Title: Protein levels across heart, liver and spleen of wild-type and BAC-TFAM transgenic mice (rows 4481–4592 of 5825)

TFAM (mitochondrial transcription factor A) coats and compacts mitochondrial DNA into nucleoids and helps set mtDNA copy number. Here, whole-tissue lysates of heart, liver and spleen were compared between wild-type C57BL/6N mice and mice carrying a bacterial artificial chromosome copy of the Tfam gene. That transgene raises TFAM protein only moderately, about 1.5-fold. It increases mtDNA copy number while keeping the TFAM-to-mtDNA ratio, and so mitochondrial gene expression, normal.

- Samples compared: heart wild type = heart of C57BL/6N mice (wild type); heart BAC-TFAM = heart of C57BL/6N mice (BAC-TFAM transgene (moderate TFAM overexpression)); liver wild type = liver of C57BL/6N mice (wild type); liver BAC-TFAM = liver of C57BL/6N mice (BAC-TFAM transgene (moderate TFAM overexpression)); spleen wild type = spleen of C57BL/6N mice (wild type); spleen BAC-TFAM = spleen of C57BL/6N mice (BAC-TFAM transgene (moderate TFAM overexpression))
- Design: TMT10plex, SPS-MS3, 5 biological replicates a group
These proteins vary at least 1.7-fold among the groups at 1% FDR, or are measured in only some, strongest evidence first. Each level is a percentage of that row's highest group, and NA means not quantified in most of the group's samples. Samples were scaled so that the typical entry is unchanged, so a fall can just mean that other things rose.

RING finger protein 141 (Rnf141) [Q99MB7]: heart wild type = 31, heart BAC-TFAM = 33, liver wild type = 91, liver BAC-TFAM = 100, spleen wild type = NA, spleen BAC-TFAM = NA; Acyl-coenzyme A thioesterase 8 (Acot8) [P58137]: heart wild type = 92, heart BAC-TFAM = 100, liver wild type = 63, liver BAC-TFAM = 77, spleen wild type = 39, spleen BAC-TFAM = 38; Destrin (Dstn) [Q9R0P5]: heart wild type = 100, heart BAC-TFAM = 86, liver wild type = 80, liver BAC-TFAM = 77, spleen wild type = 48, spleen BAC-TFAM = 39; Guanine nucleotide-binding protein G(I)/G(S)/G(O) subunit gamma-T2 (Gngt2) [Q61017]: heart wild type = 90, heart BAC-TFAM = 100, liver wild type = 36, liver BAC-TFAM = 39, spleen wild type = 94, spleen BAC-TFAM = 97; Mitogen-activated protein kinase kinase kinase kinase 5 (Map4k5) [Q8BPM2]: heart wild type = 49, heart BAC-TFAM = 48, liver wild type = 52, liver BAC-TFAM = 54, spleen wild type = 100, spleen BAC-TFAM = 94; COP9 signalosome complex subunit 4 (Cops4) [O88544]: heart wild type = 89, heart BAC-TFAM = 100, liver wild type = 82, liver BAC-TFAM = 88, spleen wild type = 39, spleen BAC-TFAM = 42; Presequence protease, mitochondrial (Pitrm1) [Q8K411]: heart wild type = 70, heart BAC-TFAM = 79, liver wild type = 79, liver BAC-TFAM = 100, spleen wild type = 46, spleen BAC-TFAM = 42; cGMP-inhibited 3',5'-cyclic phosphodiesterase 3A (Pde3a) [Q9Z0X4]: heart wild type = 94, heart BAC-TFAM = 100, liver wild type = NA, liver BAC-TFAM = NA, spleen wild type = 36, spleen BAC-TFAM = 43; Monoglyceride lipase (Mgll) [O35678]: heart wild type = 94, heart BAC-TFAM = 100, liver wild type = 32, liver BAC-TFAM = 37, spleen wild type = 34, spleen BAC-TFAM = 40; TNF receptor-associated factor 2 (Traf2) [P39429]: heart wild type = 73, heart BAC-TFAM = 72, liver wild type = 41, liver BAC-TFAM = 43, spleen wild type = 100, spleen BAC-TFAM = 96; Heterogeneous nuclear ribonucleoprotein L-like (Hnrnpll) [Q921F4]: heart wild type = 39, heart BAC-TFAM = 39, liver wild type = 91, liver BAC-TFAM = 100, spleen wild type = 62, spleen BAC-TFAM = 76; Glutaredoxin-1 (Glrx) [Q9QUH0]: heart wild type = 47, heart BAC-TFAM = 56, liver wild type = 41, liver BAC-TFAM = 24, spleen wild type = 80, spleen BAC-TFAM = 100; SLIT-ROBO Rho GTPase-activating protein 2 (Srgap2) [Q91Z67]: heart wild type = 41, heart BAC-TFAM = 37, liver wild type = 80, liver BAC-TFAM = 78, spleen wild type = 100, spleen BAC-TFAM = 98; Meiosis regulator and mRNA stability factor 1 (Marf1) [Q8BJ34]: heart wild type = 60, heart BAC-TFAM = 100, liver wild type = 27, liver BAC-TFAM = 26, spleen wild type = 24, spleen BAC-TFAM = 22; Large ribosomal subunit protein eL8 (Rpl7a) [P12970]: heart wild type = 46, heart BAC-TFAM = 41, liver wild type = 99, liver BAC-TFAM = 100, spleen wild type = 81, spleen BAC-TFAM = 78; Protein S100-A13 (S100a13) [P97352]: heart wild type = 99, heart BAC-TFAM = 100, liver wild type = 55, liver BAC-TFAM = 71, spleen wild type = 35, spleen BAC-TFAM = 32; Golgi resident protein GCP60 (Acbd3) [Q8BMP6]: heart wild type = 28, heart BAC-TFAM = 44, liver wild type = 100, liver BAC-TFAM = 93, spleen wild type = 90, spleen BAC-TFAM = 100; Splicing factor U2AF 65 kDa subunit (U2af2) [P26369]: heart wild type = 40, heart BAC-TFAM = 29, liver wild type = 50, liver BAC-TFAM = 51, spleen wild type = 82, spleen BAC-TFAM = 100; Pre-mRNA 3'-end-processing factor FIP1 (Fip1l1) [Q9D824]: heart wild type = 41, heart BAC-TFAM = 42, liver wild type = 69, liver BAC-TFAM = 68, spleen wild type = 99, spleen BAC-TFAM = 100; Protein O-GlcNAcase (Oga) [Q9EQQ9]: heart wild type = 100, heart BAC-TFAM = 89, liver wild type = 40, liver BAC-TFAM = 38, spleen wild type = 76, spleen BAC-TFAM = 80; Calumenin (Calu) [O35887]: heart wild type = 96, heart BAC-TFAM = 100, liver wild type = 82, liver BAC-TFAM = 80, spleen wild type = 48, spleen BAC-TFAM = 44; EMILIN-1 (Emilin1) [Q99K41]: heart wild type = 100, heart BAC-TFAM = 100, liver wild type = 44, liver BAC-TFAM = 52, spleen wild type = 79, spleen BAC-TFAM = 72; 26S proteasome regulatory subunit 6A (Psmc3) [O88685]: heart wild type = 91, heart BAC-TFAM = 95, liver wild type = 91, liver BAC-TFAM = 100, spleen wild type = 49, spleen BAC-TFAM = 51; SERPINE1 mRNA-binding protein 1 (Serbp1) [Q9CY58]: heart wild type = 95, heart BAC-TFAM = 100, liver wild type = 76, liver BAC-TFAM = 83, spleen wild type = 46, spleen BAC-TFAM = 49; Heat shock protein HSP 90-alpha (Hsp90aa1) [P07901]: heart wild type = 69, heart BAC-TFAM = 71, liver wild type = 100, liver BAC-TFAM = 100, spleen wild type = 50, spleen BAC-TFAM = 43.
Retinoic acid receptor RXR-beta (Rxrb) [P28704]: heart wild type = 39, heart BAC-TFAM = 42, liver wild type = NA, liver BAC-TFAM = NA, spleen wild type = 100, spleen BAC-TFAM = 97; Expressed sequence AI182371 (AI182371) [A0A2I3BRQ1]: heart wild type = 49, heart BAC-TFAM = 47, liver wild type = 100, liver BAC-TFAM = 88, spleen wild type = 24, spleen BAC-TFAM = 23; Golgin-45 (Blzf1) [Q8R2X8]: heart wild type = NA, heart BAC-TFAM = NA, liver wild type = 32, liver BAC-TFAM = 29, spleen wild type = 100, spleen BAC-TFAM = 93; Papillary Renal Cell carcinoma (Translocation-associated) (Prcc) [Q9EQC8]: heart wild type = 26, heart BAC-TFAM = 30, liver wild type = 40, liver BAC-TFAM = 40, spleen wild type = 100, spleen BAC-TFAM = 87; Inter-alpha-trypsin inhibitor heavy chain H1 (Itih1) [Q61702]: heart wild type = 100, heart BAC-TFAM = 93, liver wild type = 68, liver BAC-TFAM = 70, spleen wild type = 45, spleen BAC-TFAM = 43; Phosphoribosyl pyrophosphate synthase-associated protein 1 (Prpsap1) [Q9D0M1]: heart wild type = 48, heart BAC-TFAM = 50, liver wild type = 96, liver BAC-TFAM = 100, spleen wild type = 93, spleen BAC-TFAM = 96; 3-ketodihydrosphingosine reductase (Kdsr) [Q6GV12]: heart wild type = NA, heart BAC-TFAM = NA, liver wild type = 19, liver BAC-TFAM = 38, spleen wild type = 87, spleen BAC-TFAM = 100; Calpain small subunit 1 (Capns1) [O88456]: heart wild type = 90, heart BAC-TFAM = 100, liver wild type = 31, liver BAC-TFAM = 35, spleen wild type = 29, spleen BAC-TFAM = 34; Zinc finger X-chromosomal protein (Zfx) [P17012]: heart wild type = 32, heart BAC-TFAM = 34, liver wild type = NA, liver BAC-TFAM = NA, spleen wild type = 74, spleen BAC-TFAM = 100; Catechol O-methyltransferase domain-containing protein 1 (Comtd1) [Q8BIG7]: heart wild type = 95, heart BAC-TFAM = 100, liver wild type = 21, liver BAC-TFAM = 19, spleen wild type = 35, spleen BAC-TFAM = 45; T-complex protein 1 subunit beta (Cct2) [P80314]: heart wild type = 61, heart BAC-TFAM = 60, liver wild type = 98, liver BAC-TFAM = 100, spleen wild type = 54, spleen BAC-TFAM = 54; Ankyrin repeat domain-containing protein 17 (Ankrd17) [Q99NH0]: heart wild type = 85, heart BAC-TFAM = 86, liver wild type = 47, liver BAC-TFAM = 48, spleen wild type = 100, spleen BAC-TFAM = 100; C-reactive protein (Crp) [P14847]: heart wild type = 30, heart BAC-TFAM = 34, liver wild type = 96, liver BAC-TFAM = 100, spleen wild type = NA, spleen BAC-TFAM = NA; DNA-directed RNA polymerase II subunit RPB9 (Polr2i) [P60898]: heart wild type = 29, heart BAC-TFAM = 33, liver wild type = 43, liver BAC-TFAM = 40, spleen wild type = 100, spleen BAC-TFAM = 94; Golgin subfamily A member 3 (Golga3) [P55937]: heart wild type = 96, heart BAC-TFAM = 100, liver wild type = 90, liver BAC-TFAM = 83, spleen wild type = 52, spleen BAC-TFAM = 52; Stromal interaction molecule 2 (Stim2) [P83093]: heart wild type = NA, heart BAC-TFAM = NA, liver wild type = 92, liver BAC-TFAM = 100, spleen wild type = 44, spleen BAC-TFAM = 45; NEDD8-conjugating enzyme Ubc12 (Ube2m) [P61082]: heart wild type = 100, heart BAC-TFAM = 94, liver wild type = 78, liver BAC-TFAM = 82, spleen wild type = 42, spleen BAC-TFAM = 45; Serine protease inhibitor A3K (Serpina3k) [P07759]: heart wild type = 100, heart BAC-TFAM = 78, liver wild type = 48, liver BAC-TFAM = 35, spleen wild type = 18, spleen BAC-TFAM = 17; Zinc finger protein 800 (Znf800) [Q0VEE6]: heart wild type = NA, heart BAC-TFAM = NA, liver wild type = 37, liver BAC-TFAM = 36, spleen wild type = 91, spleen BAC-TFAM = 100; Importin subunit beta-1 (Kpnb1) [P70168]: heart wild type = 52, heart BAC-TFAM = 46, liver wild type = 53, liver BAC-TFAM = 48, spleen wild type = 100, spleen BAC-TFAM = 99; Ribosomal RNA processing protein 1 homolog A (Rrp1) [P56183]: heart wild type = NA, heart BAC-TFAM = NA, liver wild type = 100, liver BAC-TFAM = 87, spleen wild type = 21, spleen BAC-TFAM = 22; 15-hydroxyprostaglandin dehydrogenase [NAD(+)] (Hpgd) [Q8VCC1]: heart wild type = NA, heart BAC-TFAM = NA, liver wild type = 78, liver BAC-TFAM = 100, spleen wild type = 22, spleen BAC-TFAM = 23; FERM domain-containing protein 4A (Frmd4a) [Q8BIE6]: heart wild type = 39, heart BAC-TFAM = 39, liver wild type = 92, liver BAC-TFAM = 100, spleen wild type = 88, spleen BAC-TFAM = 77; YLP motif-containing protein 1 (Ylpm1) [Q9R0I7]: heart wild type = 47, heart BAC-TFAM = 51, liver wild type = 60, liver BAC-TFAM = 61, spleen wild type = 100, spleen BAC-TFAM = 99; Plexin-B1 (Plxnb1) [Q8CJH3]: heart wild type = NA, heart BAC-TFAM = NA, liver wild type = 85, liver BAC-TFAM = 100, spleen wild type = 35, spleen BAC-TFAM = 41.
Phosphatidylinositol-glycan-specific phospholipase D (Gpld1) [O70362]: heart wild type = 47, heart BAC-TFAM = 42, liver wild type = 96, liver BAC-TFAM = 100, spleen wild type = 45, spleen BAC-TFAM = 45; Guanine nucleotide-binding protein G(I)/G(S)/G(T) subunit beta-2 (Gnb2) [P62880]: heart wild type = 100, heart BAC-TFAM = 78, liver wild type = 38, liver BAC-TFAM = 35, spleen wild type = 44, spleen BAC-TFAM = 51; Prostaglandin reductase 1 (Ptgr1) [Q91YR9]: heart wild type = NA, heart BAC-TFAM = NA, liver wild type = 41, liver BAC-TFAM = 38, spleen wild type = 100, spleen BAC-TFAM = 99; Collagen alpha-1(XVIII) chain (Col18a1) [P39061]: heart wild type = 71, heart BAC-TFAM = 64, liver wild type = 96, liver BAC-TFAM = 100, spleen wild type = 36, spleen BAC-TFAM = 40; DENN domain-containing protein 4C (Dennd4c) [A6H8H2]: heart wild type = 100, heart BAC-TFAM = 96, liver wild type = 76, liver BAC-TFAM = 76, spleen wild type = 46, spleen BAC-TFAM = 44; Polyprenol dehydrogenase (Dhrsx) [Q8VBZ0]: heart wild type = NA, heart BAC-TFAM = NA, liver wild type = 98, liver BAC-TFAM = 100, spleen wild type = 34, spleen BAC-TFAM = 31; Ubiquitin-protein ligase E3A (Ube3a) [O08759]: heart wild type = 93, heart BAC-TFAM = 100, liver wild type = 38, liver BAC-TFAM = 43, spleen wild type = 45, spleen BAC-TFAM = 50; Nucleobindin-1 (Nucb1) [Q02819]: heart wild type = 43, heart BAC-TFAM = 40, liver wild type = 100, liver BAC-TFAM = 71, spleen wild type = 52, spleen BAC-TFAM = 50; Tyrosine-protein phosphatase non-receptor type (Ptpn2) [D3Z6W2]: heart wild type = 48, heart BAC-TFAM = 69, liver wild type = 38, liver BAC-TFAM = 33, spleen wild type = 100, spleen BAC-TFAM = 93; Ataxin-10 (Atxn10) [P28658]: heart wild type = 86, heart BAC-TFAM = 100, liver wild type = 60, liver BAC-TFAM = 64, spleen wild type = 40, spleen BAC-TFAM = 40; Lambda-crystallin homolog (Cryl1) [Q99KP3]: heart wild type = 29, heart BAC-TFAM = 32, liver wild type = 39, liver BAC-TFAM = 66, spleen wild type = 90, spleen BAC-TFAM = 100; Sideroflexin-3 (Sfxn3) [Q91V61]: heart wild type = 61, heart BAC-TFAM = 61, liver wild type = 19, liver BAC-TFAM = 16, spleen wild type = 84, spleen BAC-TFAM = 100; Ras-related protein Rab-43 (Rab43) [Q8CG50]: heart wild type = NA, heart BAC-TFAM = NA, liver wild type = 100, liver BAC-TFAM = 97, spleen wild type = 28, spleen BAC-TFAM = 29; Large ribosomal subunit protein mL55 (Mrpl55) [Q9CZ83]: heart wild type = 97, heart BAC-TFAM = 100, liver wild type = 64, liver BAC-TFAM = 54, spleen wild type = 29, spleen BAC-TFAM = 29; Nuclear distribution protein nudE-like 1 (Ndel1) [Q9ERR1]: heart wild type = 54, heart BAC-TFAM = 55, liver wild type = 84, liver BAC-TFAM = 100, spleen wild type = 46, spleen BAC-TFAM = 50; RRP15-like protein (Rrp15) [Q9CYX7]: heart wild type = NA, heart BAC-TFAM = NA, liver wild type = 35, liver BAC-TFAM = 33, spleen wild type = 99, spleen BAC-TFAM = 100; Thioredoxin-like protein 1 (Txnl1) [Q8CDN6]: heart wild type = 98, heart BAC-TFAM = 100, liver wild type = 79, liver BAC-TFAM = 81, spleen wild type = 48, spleen BAC-TFAM = 43; Heat shock factor protein 1 (Hsf1) [P38532]: heart wild type = 24, heart BAC-TFAM = 42, liver wild type = NA, liver BAC-TFAM = NA, spleen wild type = 98, spleen BAC-TFAM = 100; Guanine nucleotide-binding protein-like 1 (Gnl1) [P36916]: heart wild type = 50, heart BAC-TFAM = 45, liver wild type = 47, liver BAC-TFAM = 49, spleen wild type = 93, spleen BAC-TFAM = 100; Nucleoporin NUP188 (Nup188) [Q6ZQH8]: heart wild type = NA, heart BAC-TFAM = NA, liver wild type = 38, liver BAC-TFAM = 41, spleen wild type = 100, spleen BAC-TFAM = 91; Ras-related GTP-binding protein A (Rraga/Rragb) [Q80X95]: heart wild type = 98, heart BAC-TFAM = 100, liver wild type = 21, liver BAC-TFAM = 25, spleen wild type = 63, spleen BAC-TFAM = 62; Nucleolar complex protein 3 homolog (Noc3l) [Q8VI84]: heart wild type = NA, heart BAC-TFAM = NA, liver wild type = 39, liver BAC-TFAM = 40, spleen wild type = 99, spleen BAC-TFAM = 100; RNA-binding protein 15 (Rbm15) [Q0VBL3]: heart wild type = 46, heart BAC-TFAM = 39, liver wild type = 51, liver BAC-TFAM = 50, spleen wild type = 88, spleen BAC-TFAM = 100; Alpha-adducin (Add1) [Q9QYC0]: heart wild type = 98, heart BAC-TFAM = 100, liver wild type = 42, liver BAC-TFAM = 46, spleen wild type = 63, spleen BAC-TFAM = 59; Annexin A11 (Anxa11) [P97384]: heart wild type = 97, heart BAC-TFAM = 100, liver wild type = 49, liver BAC-TFAM = 52, spleen wild type = 68, spleen BAC-TFAM = 70.
NADH dehydrogenase [ubiquinone] 1 beta subcomplex subunit 1 (Ndufb1) [P0DN34]: heart wild type = 100, heart BAC-TFAM = 100, liver wild type = NA, liver BAC-TFAM = NA, spleen wild type = 43, spleen BAC-TFAM = 40; Golgin B1 (Golgb1) [E9PVZ8]: heart wild type = 44, heart BAC-TFAM = 39, liver wild type = 100, liver BAC-TFAM = 96, spleen wild type = 38, spleen BAC-TFAM = 37; Lipoyl amidotransferase LIPT1, mitochondrial (Lipt1) [Q8VCM4]: heart wild type = 74, heart BAC-TFAM = 100, liver wild type = 24, liver BAC-TFAM = 28, spleen wild type = NA, spleen BAC-TFAM = NA; Cytoplasmic dynein 1 intermediate chain 2 (Dync1i2) [O88487]: heart wild type = 77, heart BAC-TFAM = 100, liver wild type = 37, liver BAC-TFAM = 37, spleen wild type = 24, spleen BAC-TFAM = 25; UPF0690 protein C1orf52 homolog (2410004B18Rik) [Q9CWU4]: heart wild type = 47, heart BAC-TFAM = 53, liver wild type = 56, liver BAC-TFAM = 57, spleen wild type = 97, spleen BAC-TFAM = 100; RNA-binding protein 14 (Rbm14) [Q8C2Q3]: heart wild type = 47, heart BAC-TFAM = 50, liver wild type = 96, liver BAC-TFAM = 96, spleen wild type = 100, spleen BAC-TFAM = 100; Basic helix-loop-helix ARNT-like protein 1 (Bmal1) [Q9WTL8]: heart wild type = 39, heart BAC-TFAM = 39, liver wild type = 100, liver BAC-TFAM = 100, spleen wild type = NA, spleen BAC-TFAM = NA; Neuroplastin (Nptn) [P97300]: heart wild type = 40, heart BAC-TFAM = 29, liver wild type = 49, liver BAC-TFAM = 50, spleen wild type = 84, spleen BAC-TFAM = 100; Dual specificity mitogen-activated protein kinase kinase 2 (Map2k2) [Q63932]: heart wild type = 89, heart BAC-TFAM = 100, liver wild type = 41, liver BAC-TFAM = 48, spleen wild type = 54, spleen BAC-TFAM = 52; Vacuolar protein sorting-associated protein 53 homolog (Vps53) [Q8CCB4]: heart wild type = 50, heart BAC-TFAM = 47, liver wild type = 81, liver BAC-TFAM = 80, spleen wild type = 95, spleen BAC-TFAM = 100; Phosphatidylinositol transfer protein beta isoform (Pitpnb) [P53811]: heart wild type = 68, heart BAC-TFAM = 79, liver wild type = 98, liver BAC-TFAM = 100, spleen wild type = 33, spleen BAC-TFAM = 34; Coilin (Coil) [Q5SU73]: heart wild type = 39, heart BAC-TFAM = 41, liver wild type = 80, liver BAC-TFAM = 85, spleen wild type = 100, spleen BAC-TFAM = 97; Casein kinase I isoform gamma-3 (Csnk1g3/Csnk1g2/Csnk1g1) [Q8C4X2]: heart wild type = NA, heart BAC-TFAM = NA, liver wild type = 36, liver BAC-TFAM = 42, spleen wild type = 100, spleen BAC-TFAM = 98; Eukaryotic translation initiation factor 2 subunit 1 (Eif2s1) [Q6ZWX6]: heart wild type = 37, heart BAC-TFAM = 34, liver wild type = 94, liver BAC-TFAM = 100, spleen wild type = 79, spleen BAC-TFAM = 84; Rab-like protein 6 (Rabl6) [Q5U3K5]: heart wild type = 39, heart BAC-TFAM = 43, liver wild type = 100, liver BAC-TFAM = 94, spleen wild type = 85, spleen BAC-TFAM = 82; Tubulin polymerization-promoting protein (Tppp) [Q7TQD2]: heart wild type = 100, heart BAC-TFAM = 96, liver wild type = 36, liver BAC-TFAM = 39, spleen wild type = 48, spleen BAC-TFAM = 50; 14-3-3 protein epsilon (Ywhae) [P62259]: heart wild type = 73, heart BAC-TFAM = 100, liver wild type = 64, liver BAC-TFAM = 67, spleen wild type = 22, spleen BAC-TFAM = 29; Complement C4-B (C4b) [P01029]: heart wild type = 40, heart BAC-TFAM = 41, liver wild type = 87, liver BAC-TFAM = 100, spleen wild type = 37, spleen BAC-TFAM = 43; Mitogen-activated protein kinase 1 (Mapk1) [P63085]: heart wild type = 85, heart BAC-TFAM = 100, liver wild type = 39, liver BAC-TFAM = 44, spleen wild type = 55, spleen BAC-TFAM = 51; U6 snRNA-associated Sm-like protein LSm5 (Lsm5) [P62322]: heart wild type = 74, heart BAC-TFAM = 100, liver wild type = 91, liver BAC-TFAM = 88, spleen wild type = 30, spleen BAC-TFAM = 34; E3 ubiquitin-protein ligase UBR2 (Ubr2) [Q6WKZ8]: heart wild type = 39, heart BAC-TFAM = 40, liver wild type = 72, liver BAC-TFAM = 57, spleen wild type = 100, spleen BAC-TFAM = 99; Fructose-bisphosphate aldolase C (Aldoc) [P05063]: heart wild type = NA, heart BAC-TFAM = NA, liver wild type = 100, liver BAC-TFAM = 84, spleen wild type = 29, spleen BAC-TFAM = 33; Mitochondrial import inner membrane translocase subunit TIM16 (Pam16) [Q9CQV1]: heart wild type = 100, heart BAC-TFAM = 94, liver wild type = 43, liver BAC-TFAM = 36, spleen wild type = 47, spleen BAC-TFAM = 39; Actin-related protein 2/3 complex subunit 1B (Arpc1b) [Q9WV32]: heart wild type = 30, heart BAC-TFAM = 36, liver wild type = 90, liver BAC-TFAM = 100, spleen wild type = 75, spleen BAC-TFAM = 78; CCA tRNA nucleotidyltransferase 1, mitochondrial (Trnt1) [Q8K1J6]: heart wild type = 46, heart BAC-TFAM = 53, liver wild type = 48, liver BAC-TFAM = 50, spleen wild type = 95, spleen BAC-TFAM = 100.
Prolyl 3-hydroxylase 1 (P3h1) [Q3V1T4]: heart wild type = 92, heart BAC-TFAM = 100, liver wild type = NA, liver BAC-TFAM = NA, spleen wild type = 37, spleen BAC-TFAM = 42; Histone H1.4 (H1-4) [P43274]: heart wild type = 36, heart BAC-TFAM = 33, liver wild type = 45, liver BAC-TFAM = 45, spleen wild type = 100, spleen BAC-TFAM = 96; Coiled-coil domain-containing protein 43 (Ccdc43) [Q9CR29]: heart wild type = 72, heart BAC-TFAM = 69, liver wild type = 100, liver BAC-TFAM = 97, spleen wild type = 42, spleen BAC-TFAM = 45; ADP-ribosylation factor GTPase-activating protein 1 (Arfgap1) [Q9EPJ9]: heart wild type = 100, heart BAC-TFAM = 100, liver wild type = 62, liver BAC-TFAM = 62, spleen wild type = 48, spleen BAC-TFAM = 45; Raftlin (Rftn1) [Q6A0D4]: heart wild type = 39, heart BAC-TFAM = 41, liver wild type = NA, liver BAC-TFAM = NA, spleen wild type = 97, spleen BAC-TFAM = 100; Lariat debranching enzyme (Dbr1) [Q923B1]: heart wild type = NA, heart BAC-TFAM = NA, liver wild type = 28, liver BAC-TFAM = 33, spleen wild type = 88, spleen BAC-TFAM = 100; Molybdopterin synthase sulfur carrier subunit (Mocs2) [Q9Z224]: heart wild type = 42, heart BAC-TFAM = 36, liver wild type = 97, liver BAC-TFAM = 100, spleen wild type = 37, spleen BAC-TFAM = 37; DET1- and DDB1-associated protein 1 (Dda1) [Q9D9Z5]: heart wild type = 82, heart BAC-TFAM = 83, liver wild type = 100, liver BAC-TFAM = 94, spleen wild type = 44, spleen BAC-TFAM = 45; Calcium-binding and coiled-coil domain-containing protein 1 (Calcoco1) [Q8CGU1]: heart wild type = 73, heart BAC-TFAM = 82, liver wild type = 33, liver BAC-TFAM = 39, spleen wild type = 100, spleen BAC-TFAM = 96; TRIO and F-actin-binding protein (Triobp) [Q99KW3]: heart wild type = 45, heart BAC-TFAM = 48, liver wild type = 100, liver BAC-TFAM = 98, spleen wild type = 73, spleen BAC-TFAM = 74; Large ribosomal subunit protein eL24 (Rpl24) [Q8BP67]: heart wild type = 24, heart BAC-TFAM = 22, liver wild type = 100, liver BAC-TFAM = 60, spleen wild type = 79, spleen BAC-TFAM = 80; Amine oxidase [copper-containing] 3 (Aoc3) [O70423]: heart wild type = 98, heart BAC-TFAM = 100, liver wild type = NA, liver BAC-TFAM = NA, spleen wild type = 43, spleen BAC-TFAM = 41.